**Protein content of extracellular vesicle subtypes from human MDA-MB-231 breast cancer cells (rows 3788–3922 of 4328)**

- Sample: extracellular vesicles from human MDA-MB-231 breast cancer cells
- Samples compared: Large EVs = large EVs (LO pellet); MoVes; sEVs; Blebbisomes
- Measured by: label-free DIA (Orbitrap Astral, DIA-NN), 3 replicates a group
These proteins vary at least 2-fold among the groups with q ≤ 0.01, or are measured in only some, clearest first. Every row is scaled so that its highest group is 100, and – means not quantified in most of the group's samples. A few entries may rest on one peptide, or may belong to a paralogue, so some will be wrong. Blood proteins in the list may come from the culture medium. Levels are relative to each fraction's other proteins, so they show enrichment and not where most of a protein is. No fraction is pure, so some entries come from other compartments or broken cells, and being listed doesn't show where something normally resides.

- SLC15A4 (Solute carrier family 15 member 4) [Q8N697]: Large EVs = 41, MoVes = 51, sEVs = 100, Blebbisomes = 62
- MCUB (Calcium uniporter regulatory subunit MCUb, mitochondrial) [Q9NWR8]: Large EVs = 42, MoVes = 100, sEVs = –, Blebbisomes = 82
- BTF3L4 (Transcription factor BTF3 homolog 4) [Q96K17]: Large EVs = 100, MoVes = 39, sEVs = 68, Blebbisomes = 39
- SLC35B3 (Adenosine 3'-phospho 5'-phosphosulfate transporter 2) [Q9H1N7]: Large EVs = 100, MoVes = 44, sEVs = 62, Blebbisomes = 54
- CLTB (Clathrin light chain B) [P09497]: Large EVs = 72, MoVes = 75, sEVs = 47, Blebbisomes = 100
- C9orf72 (Guanine nucleotide exchange factor C9orf72) [Q96LT7]: Large EVs = –, MoVes = 38, sEVs = 100, Blebbisomes = 38
- SNX19 (Sorting nexin-19) [Q92543]: Large EVs = –, MoVes = 86, sEVs = 32, Blebbisomes = 100
- EXOSC8 (Exosome complex component RRP43) [Q96B26]: Large EVs = 36, MoVes = 40, sEVs = 100, Blebbisomes = 67
- PLSCR3 (Phospholipid scramblase 3) [Q9NRY6]: Large EVs = 68, MoVes = 81, sEVs = 100, Blebbisomes = 48
- TRMT6 (tRNA (adenine(58)-N(1))-methyltransferase non-catalytic subunit TRM6) [Q9UJA5]: Large EVs = –, MoVes = 61, sEVs = 100, Blebbisomes = 35
- SDR39U1 (Epimerase family protein SDR39U1) [Q9NRG7]: Large EVs = 30, MoVes = 100, sEVs = –, Blebbisomes = 41
- RPL32 (Large ribosomal subunit protein eL32) [P62910]: Large EVs = 47, MoVes = 81, sEVs = 100, Blebbisomes = 99
- FTL (Ferritin light chain) [P02792]: Large EVs = 47, MoVes = 81, sEVs = 100, Blebbisomes = 89
- STK11IP (Serine/threonine-protein kinase 11-interacting protein) [Q8N1F8]: Large EVs = 27, MoVes = 69, sEVs = 49, Blebbisomes = 100
- VPS26B (Vacuolar protein sorting-associated protein 26B) [Q4G0F5]: Large EVs = 44, MoVes = 44, sEVs = 100, Blebbisomes = 65
- NUP98 (Nuclear pore complex protein Nup98-Nup96) [P52948]: Large EVs = 52, MoVes = 49, sEVs = 100, Blebbisomes = 80
- STS (Steryl-sulfatase) [P08842]: Large EVs = 74, MoVes = 100, sEVs = 47, Blebbisomes = 64
- ATG4B (Cysteine protease ATG4B) [Q9Y4P1]: Large EVs = –, MoVes = 52, sEVs = 100, Blebbisomes = 27
- GLB1L2 (Beta-galactosidase-1-like protein 2) [Q8IW92]: Large EVs = 85, MoVes = 100, sEVs = –, Blebbisomes = 40
- NOC2L (Nucleolar complex protein 2 homolog) [Q9Y3T9]: Large EVs = 43, MoVes = 43, sEVs = 100, Blebbisomes = 82
- IL10RB (Interleukin-10 receptor subunit beta) [Q08334]: Large EVs = 53, MoVes = 44, sEVs = 100, Blebbisomes = 91
- TPRA1 (Transmembrane protein adipocyte-associated 1) [Q86W33]: Large EVs = 88, MoVes = 100, sEVs = 43, Blebbisomes = 50
- STAG2 (Cohesin subunit SA-2) [Q8N3U4]: Large EVs = 100, MoVes = 30, sEVs = 98, Blebbisomes = 57
- NRSN2 (Neurensin-2) [Q9GZP1]: Large EVs = 38, MoVes = 87, sEVs = 100, Blebbisomes = 92
- RNF139 (E3 ubiquitin-protein ligase RNF139) [Q8WU17]: Large EVs = –, MoVes = 100, sEVs = –, Blebbisomes = 27
- GLRX2 (Glutaredoxin-2, mitochondrial) [Q9NS18]: Large EVs = 42, MoVes = 100, sEVs = –, Blebbisomes = 36
- CLIC3 (Chloride intracellular channel protein 3) [O95833]: Large EVs = 70, MoVes = 70, sEVs = 100, Blebbisomes = 43
- SLC2A1 (Solute carrier family 2, facilitated glucose transporter member 1) [P11166]: Large EVs = 100, MoVes = 53, sEVs = 49, Blebbisomes = 59
- MFSD2A (Sodium-dependent lysophosphatidylcholine symporter 1) [Q8NA29]: Large EVs = 33, MoVes = 37, sEVs = 100, Blebbisomes = 43
- PLEKHH3 (Pleckstrin homology domain-containing family H member 3) [Q7Z736]: Large EVs = –, MoVes = 41, sEVs = 100, Blebbisomes = 39
- LARP7 (La-related protein 7) [Q4G0J3]: Large EVs = 71, MoVes = 40, sEVs = 100, Blebbisomes = 42
- KIF22 (Kinesin-like protein KIF22) [Q14807]: Large EVs = –, MoVes = –, sEVs = 33, Blebbisomes = 100
- TASOR (Protein TASOR) [Q9UK61]: Large EVs = –, MoVes = 33, sEVs = 100, Blebbisomes = 35
- TBXA2R (Thromboxane A2 receptor) [P21731]: Large EVs = –, MoVes = –, sEVs = 100, Blebbisomes = 29
- CPSF6 (Cleavage and polyadenylation specificity factor subunit 6) [Q16630]: Large EVs = 81, MoVes = 64, sEVs = 100, Blebbisomes = 46
- RBM22 (Pre-mRNA-splicing factor RBM22) [Q9NW64]: Large EVs = 88, MoVes = 29, sEVs = 100, Blebbisomes = 30
- CRACR2A (EF-hand calcium-binding domain-containing protein 4B) [Q9BSW2]: Large EVs = –, MoVes = 100, sEVs = 34, Blebbisomes = 51
- CHERP (Calcium homeostasis endoplasmic reticulum protein) [Q8IWX8]: Large EVs = 41, MoVes = 36, sEVs = 100, Blebbisomes = 43
- FNDC3A (Fibronectin type-III domain-containing protein 3A) [Q9Y2H6]: Large EVs = 77, MoVes = 66, sEVs = 32, Blebbisomes = 100
- SLC4A7 (Sodium bicarbonate cotransporter 3) [Q9Y6M7]: Large EVs = 71, MoVes = 100, sEVs = 59, Blebbisomes = 43
- DYNC1I2 (Cytoplasmic dynein 1 intermediate chain 2) [Q13409]: Large EVs = 78, MoVes = 49, sEVs = 100, Blebbisomes = 59
- PYCR3 (Pyrroline-5-carboxylate reductase 3) [Q53H96]: Large EVs = –, MoVes = 61, sEVs = 100, Blebbisomes = 36
- MLH1 (DNA mismatch repair protein Mlh1) [P40692]: Large EVs = 100, MoVes = 30, sEVs = 57, Blebbisomes = 50
- PNN (Pinin) [Q9H307]: Large EVs = 100, MoVes = 30, sEVs = 87, Blebbisomes = 45
- EIF4G3 (Eukaryotic translation initiation factor 4 gamma 3) [O43432]: Large EVs = 100, MoVes = 39, sEVs = 40, Blebbisomes = 67
- GMPPB (Mannose-1-phosphate guanylyltransferase catalytic subunit beta) [Q9Y5P6]: Large EVs = 45, MoVes = 53, sEVs = 100, Blebbisomes = 65
- ENTPD6 (Ectonucleoside triphosphate diphosphohydrolase 6) [O75354]: Large EVs = 48, MoVes = 100, sEVs = 37, Blebbisomes = 78
- NIPA2 (Magnesium transporter NIPA2) [Q8N8Q9]: Large EVs = 70, MoVes = 100, sEVs = 30, Blebbisomes = 32
- SLC9A7 (Sodium/hydrogen exchanger 7) [Q96T83]: Large EVs = 93, MoVes = 100, sEVs = 43, Blebbisomes = 50
- COLEC10 (Collectin-10) [Q9Y6Z7]: Large EVs = 33, MoVes = –, sEVs = 100, Blebbisomes = –
- NUDT16 (U8 snoRNA-decapping enzyme) [Q96DE0]: Large EVs = 100, MoVes = 36, sEVs = 57, Blebbisomes = 54
- SEMA4C (Semaphorin-4C) [Q9C0C4]: Large EVs = 39, MoVes = 71, sEVs = 100, Blebbisomes = 91
- CSNK1A1 (Casein kinase I isoform alpha) [P48729]: Large EVs = 44, MoVes = 71, sEVs = 100, Blebbisomes = 89
- SETD3 (Actin-histidine N-methyltransferase) [Q86TU7]: Large EVs = 54, MoVes = 43, sEVs = 100, Blebbisomes = 54
- TMUB1 (Transmembrane and ubiquitin-like domain-containing protein 1) [Q9BVT8]: Large EVs = –, MoVes = 34, sEVs = 28, Blebbisomes = 100
- PPP3R1 (Calcineurin subunit B type 1) [P63098]: Large EVs = 83, MoVes = 100, sEVs = 42, Blebbisomes = 73
- FKBP15 (FK506-binding protein 15) [Q5T1M5]: Large EVs = 100, MoVes = 54, sEVs = 99, Blebbisomes = 39
- TRIM26 (Tripartite motif-containing protein 26) [Q12899]: Large EVs = 80, MoVes = 42, sEVs = 47, Blebbisomes = 100
- OLFML3 (Olfactomedin-like protein 3) [Q9NRN5]: Large EVs = 40, MoVes = –, sEVs = 100, Blebbisomes = –
- FUBP3 (Far upstream element-binding protein 3) [Q96I24]: Large EVs = –, MoVes = 44, sEVs = 100, Blebbisomes = 62
- IPO9 (Importin-9) [Q96P70]: Large EVs = 77, MoVes = 84, sEVs = 48, Blebbisomes = 100
- LARP6 (La-related protein 6) [Q9BRS8]: Large EVs = –, MoVes = 34, sEVs = 100, Blebbisomes = 53
- CSNK1G1 (Casein kinase I isoform gamma-1) [Q9HCP0]: Large EVs = 33, MoVes = 42, sEVs = 100, Blebbisomes = 51
- EIF2AK2 (Interferon-induced, double-stranded RNA-activated protein kinase) [P19525]: Large EVs = 45, MoVes = 55, sEVs = 100, Blebbisomes = 89
- HAUS3 (HAUS augmin-like complex subunit 3) [Q68CZ6]: Large EVs = –, MoVes = 34, sEVs = 100, Blebbisomes = 72
- ORC5 (Origin recognition complex subunit 5) [O43913]: Large EVs = 34, MoVes = 71, sEVs = 92, Blebbisomes = 100
- TPST1 (Protein-tyrosine sulfotransferase 1) [O60507]: Large EVs = 61, MoVes = 100, sEVs = 75, Blebbisomes = 28
- TSC2 (Tuberin) [P49815]: Large EVs = 28, MoVes = 73, sEVs = 69, Blebbisomes = 100
- GOLGB1 (Golgin subfamily B member 1) [Q14789]: Large EVs = 100, MoVes = 47, sEVs = 94, Blebbisomes = 63
- UNC45A (Protein unc-45 homolog A) [Q9H3U1]: Large EVs = 50, MoVes = 80, sEVs = 80, Blebbisomes = 100
- CRLS1 (Cardiolipin synthase (CMP-forming)) [Q9UJA2]: Large EVs = 100, MoVes = 98, sEVs = –, Blebbisomes = 42
- IGFBP6 (Insulin-like growth factor-binding protein 6) [P24592]: Large EVs = –, MoVes = 100, sEVs = 99, Blebbisomes = 37
- TBC1D20 (TBC1 domain family member 20) [Q96BZ9]: Large EVs = 34, MoVes = 100, sEVs = –, Blebbisomes = 48
- AFAP1L2 (Actin filament-associated protein 1-like 2) [Q8N4X5]: Large EVs = 75, MoVes = 100, sEVs = 38, Blebbisomes = 70
- METTL14 (N(6)-adenosine-methyltransferase non-catalytic subunit METTL14) [Q9HCE5]: Large EVs = –, MoVes = 27, sEVs = 100, Blebbisomes = 34
- SNX2 (Sorting nexin-2) [O60749]: Large EVs = 63, MoVes = 55, sEVs = 100, Blebbisomes = 48
- WDR5 (WD repeat-containing protein 5) [P61964]: Large EVs = 66, MoVes = 35, sEVs = 100, Blebbisomes = 64
- ASL (Argininosuccinate lyase) [P04424]: Large EVs = 100, MoVes = 54, sEVs = 68, Blebbisomes = 39
- RNF130 (E3 ubiquitin-protein ligase RNF130) [Q86XS8]: Large EVs = 47, MoVes = 57, sEVs = 100, Blebbisomes = 97
- GPR68 (G-protein coupled receptor 68) [Q15743]: Large EVs = 80, MoVes = 70, sEVs = 100, Blebbisomes = 43
- SLC27A1 (Long-chain fatty acid transport protein 1) [Q6PCB7]: Large EVs = 51, MoVes = 64, sEVs = 39, Blebbisomes = 100
- ROBO1 (Roundabout homolog 1) [Q9Y6N7]: Large EVs = 100, MoVes = –, sEVs = 49, Blebbisomes = 83
- HEATR1 (HEAT repeat-containing protein 1) [Q9H583]: Large EVs = 42, MoVes = 58, sEVs = 100, Blebbisomes = 71
- HMBS (Porphobilinogen deaminase) [P08397]: Large EVs = 100, MoVes = 33, sEVs = 51, Blebbisomes = 65
- APPL2 (DCC-interacting protein 13-beta) [Q8NEU8]: Large EVs = 32, MoVes = 68, sEVs = 100, Blebbisomes = 62
- TMEM44 (Transmembrane protein 44) [Q2T9K0]: Large EVs = 36, MoVes = 46, sEVs = 100, Blebbisomes = 61
- PGM2L1 (Glucose 1,6-bisphosphate synthase) [Q6PCE3]: Large EVs = 66, MoVes = 39, sEVs = 100, Blebbisomes = 42
- WDR45 (WD repeat domain phosphoinositide-interacting protein 4) [Q9Y484]: Large EVs = 39, MoVes = 85, sEVs = 59, Blebbisomes = 100
- EGFL7 (Epidermal growth factor-like protein 7) [Q9UHF1]: Large EVs = –, MoVes = 58, sEVs = 100, Blebbisomes = 39
- MED15 (Mediator of RNA polymerase II transcription subunit 15) [Q96RN5]: Large EVs = –, MoVes = –, sEVs = 100, Blebbisomes = 28
- MFSD5 (Molybdate-anion transporter) [Q6N075]: Large EVs = 46, MoVes = 100, sEVs = 47, Blebbisomes = 43
- ATP1A2 (Sodium/potassium-transporting ATPase subunit alpha-2) [P50993]: Large EVs = 100, MoVes = 66, sEVs = 41, Blebbisomes = 56
- HGD (Homogentisate 1,2-dioxygenase) [Q93099]: Large EVs = 81, MoVes = 40, sEVs = 100, Blebbisomes = –
- DVL2 (Segment polarity protein dishevelled homolog DVL-2) [O14641]: Large EVs = 36, MoVes = 100, sEVs = 95, Blebbisomes = 96
- IRF2BPL (Probable E3 ubiquitin-protein ligase IRF2BPL) [Q9H1B7]: Large EVs = –, MoVes = 29, sEVs = 100, Blebbisomes = 65
- PDS5A (Sister chromatid cohesion protein PDS5 homolog A) [Q29RF7]: Large EVs = 41, MoVes = 48, sEVs = 100, Blebbisomes = 67
- SLC16A13 (Monocarboxylate transporter 13) [Q7RTY0]: Large EVs = 71, MoVes = 42, sEVs = 100, Blebbisomes = 59
- ANAPC5 (Anaphase-promoting complex subunit 5) [Q9UJX4]: Large EVs = 56, MoVes = 46, sEVs = 100, Blebbisomes = 61
- D2HGDH (D-2-hydroxyglutarate dehydrogenase, mitochondrial) [Q8N465]: Large EVs = 100, MoVes = 80, sEVs = 96, Blebbisomes = 38
- DRG2 (Developmentally-regulated GTP-binding protein 2) [P55039]: Large EVs = 44, MoVes = 63, sEVs = 100, Blebbisomes = 62
- SREK1 (Splicing regulatory glutamine/lysine-rich protein 1) [Q8WXA9]: Large EVs = 34, MoVes = –, sEVs = 100, Blebbisomes = 39
- HDAC3 (Histone deacetylase 3) [O15379]: Large EVs = –, MoVes = –, sEVs = 100, Blebbisomes = 40
- GPR150 (Probable G-protein coupled receptor 150) [Q8NGU9]: Large EVs = 84, MoVes = 65, sEVs = 100, Blebbisomes = 41
- TRIT1 (tRNA dimethylallyltransferase) [Q9H3H1]: Large EVs = 100, MoVes = 72, sEVs = 36, Blebbisomes = 42
- CHMP2B (Charged multivesicular body protein 2b) [Q9UQN3]: Large EVs = 70, MoVes = 47, sEVs = 100, Blebbisomes = 38
- POMT2 (Protein O-mannosyl-transferase 2) [Q9UKY4]: Large EVs = 73, MoVes = 100, sEVs = –, Blebbisomes = 43
- DNAJC30 (DnaJ homolog subfamily C member 30, mitochondrial) [Q96LL9]: Large EVs = –, MoVes = 100, sEVs = –, Blebbisomes = 47
- ARL13B (ADP-ribosylation factor-like protein 13B) [Q3SXY8]: Large EVs = 43, MoVes = 61, sEVs = 100, Blebbisomes = 96
- SEMA6B (Semaphorin-6B) [Q9H3T3]: Large EVs = –, MoVes = 29, sEVs = 100, Blebbisomes = 34
- S100A3 (Protein S100-A3) [P33764]: Large EVs = 100, MoVes = 71, sEVs = 32, Blebbisomes = 85
- GNL3L (Guanine nucleotide-binding protein-like 3-like protein) [Q9NVN8]: Large EVs = 100, MoVes = 46, sEVs = 81, Blebbisomes = 41
- FOXK1 (Forkhead box protein K1) [P85037]: Large EVs = –, MoVes = 45, sEVs = 100, Blebbisomes = 43
- B3GALNT2 (UDP-GalNAc:beta-1,3-N-acetylgalactosaminyltransferase 2) [Q8NCR0]: Large EVs = 75, MoVes = 100, sEVs = –, Blebbisomes = 39
- CCDC51 (Mitochondrial potassium channel) [Q96ER9]: Large EVs = 50, MoVes = 100, sEVs = –, Blebbisomes = 80
- CXorf38 (Uncharacterized protein CXorf38) [Q8TB03]: Large EVs = 47, MoVes = 100, sEVs = 49, Blebbisomes = 78
- RFC3 (Replication factor C subunit 3) [P40938]: Large EVs = 40, MoVes = 48, sEVs = 100, Blebbisomes = 70
- LAMC2 (Laminin subunit gamma-2) [Q13753]: Large EVs = 50, MoVes = 100, sEVs = 46, Blebbisomes = 32
- TRIM13 (E3 ubiquitin-protein ligase TRIM13) [O60858]: Large EVs = 39, MoVes = 33, sEVs = 100, Blebbisomes = 76
- ACBD6 (Acyl-CoA-binding domain-containing protein 6) [Q9BR61]: Large EVs = 100, MoVes = 33, sEVs = 34, Blebbisomes = 34
- WASL (Actin nucleation-promoting factor WASL) [O00401]: Large EVs = 71, MoVes = 46, sEVs = 100, Blebbisomes = 52
- ERI3 (ERI1 exoribonuclease 3) [O43414]: Large EVs = 100, MoVes = 49, sEVs = 33, Blebbisomes = 41
- CD320 (CD320 antigen) [Q9NPF0]: Large EVs = 45, MoVes = 69, sEVs = 100, Blebbisomes = 81
- GNL2 (Nucleolar GTP-binding protein 2) [Q13823]: Large EVs = 41, MoVes = 52, sEVs = 76, Blebbisomes = 100
- MAP4K5 (Mitogen-activated protein kinase kinase kinase kinase 5) [Q9Y4K4]: Large EVs = –, MoVes = 42, sEVs = 100, Blebbisomes = 41
- DNASE1L1 (Deoxyribonuclease-1-like 1) [P49184]: Large EVs = 90, MoVes = 54, sEVs = 100, Blebbisomes = 44
- PDLIM1 (PDZ and LIM domain protein 1) [O00151]: Large EVs = 100, MoVes = 66, sEVs = 65, Blebbisomes = 46
- ZFYVE16 (Zinc finger FYVE domain-containing protein 16) [Q7Z3T8]: Large EVs = 37, MoVes = 81, sEVs = 98, Blebbisomes = 100
- NUBPL (Iron-sulfur cluster transfer protein NUBPL) [Q8TB37]: Large EVs = 84, MoVes = 100, sEVs = 43, Blebbisomes = 70
- COG1 (Conserved oligomeric Golgi complex subunit 1) [Q8WTW3]: Large EVs = 48, MoVes = 43, sEVs = 100, Blebbisomes = 43
- SLC37A2 (Glucose-6-phosphate exchanger SLC37A2) [Q8TED4]: Large EVs = 40, MoVes = 100, sEVs = 98, Blebbisomes = 55
- MRPL54 (Large ribosomal subunit protein mL54) [Q6P161]: Large EVs = –, MoVes = 32, sEVs = –, Blebbisomes = 100
- PLBD1 (Phospholipase B-like 1) [Q6P4A8]: Large EVs = 100, MoVes = 40, sEVs = 40, Blebbisomes = 46
- LGALS8 (Galectin-8) [O00214]: Large EVs = 50, MoVes = 87, sEVs = 80, Blebbisomes = 100
- SLC25A39 (Mitochondrial glutathione transporter SLC25A39) [Q9BZJ4]: Large EVs = 70, MoVes = 100, sEVs = –, Blebbisomes = 48
- EMB (Embigin) [Q6PCB8]: Large EVs = 100, MoVes = 88, sEVs = 64, Blebbisomes = 36